Polar metabolites in mouse heart after aortic constriction and treatment with the ERR agonist SLU-PP-915 (HILIC LC-MS)

Mice received a sham operation or transverse aortic constriction, which imposes a chronic pressure load on the left ventricle and drives hypertrophy and heart failure. They were treated twice daily with vehicle or 25 mg/kg SLU-PP-915, and hearts were taken six weeks after surgery. SLU-PP-915 activates the estrogen-related receptors, which control mitochondrial biogenesis and oxidative metabolism. Very polar heart metabolites were measured by HILIC LC-MS in negative ion mode.

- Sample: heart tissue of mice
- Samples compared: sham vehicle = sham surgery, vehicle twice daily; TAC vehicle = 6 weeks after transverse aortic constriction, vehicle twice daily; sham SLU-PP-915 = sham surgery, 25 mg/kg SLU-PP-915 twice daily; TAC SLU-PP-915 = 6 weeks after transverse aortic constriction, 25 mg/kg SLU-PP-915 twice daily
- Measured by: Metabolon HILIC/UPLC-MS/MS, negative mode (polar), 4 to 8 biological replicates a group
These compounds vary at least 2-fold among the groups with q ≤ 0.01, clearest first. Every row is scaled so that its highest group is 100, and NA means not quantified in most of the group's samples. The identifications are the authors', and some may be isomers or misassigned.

| name | sham vehicle | TAC vehicle | sham SLU-PP-915 | TAC SLU-PP-915 |
| --- | --- | --- | --- | --- |
| 2-Hydroxyheptanoic acid (tentative) | 100 | 29 | 8 | 4 |
| 3,4-Dihydroxybutyric acid | 100 | 34 | 4 | 5 |
| 3-Hydroxybutyric acid | 97 | 100 | 3 | 5 |
| Glucuronic acid | 9 | 11 | 100 | 88 |
| 3-Hydroxyisobutyric acid | 15 | 100 | 6 | 10 |
| Phosphocreatine | 12 | 7 | 100 | 52 |
| Tricarballylic acid | 52 | 100 | 17 | 11 |
| Fructose | 14 | 50 | 100 | 94 |
| Malonic acid | 100 | 51 | 18 | 17 |
| 2-O-Methylascorbic acid | 33 | 100 | 26 | 70 |
| Mannose | 19 | 68 | 43 | 100 |
| Glutaric acid | 60 | 100 | 23 | 32 |
| 2,4-Dihydroxybutyric acid | 40 | 100 | 30 | 35 |
| Gulonic acid (tentative) | 37 | 44 | 100 | 88 |
| Glycerol 3-phosphate | 31 | 33 | 63 | 100 |
| 2-Hydroxyglutaric acid | 49 | 100 | 32 | 50 |
| Ribitol | 40 | 78 | 52 | 100 |
| Ribose 1-phosphate | 100 | 48 | 55 | 45 |

Phosphocreatine is much higher in drug-treated hearts (100 in sham and 52 in TAC) than in vehicle-treated hearts (12 and 7), which fits a drug that boosts oxidative energy supply. The ketone body 3-hydroxybutyrate is nearly undetectable relative to vehicle in both drug-treated groups. Glucuronic acid also rises with the drug, which might partly reflect conjugation of the compound itself.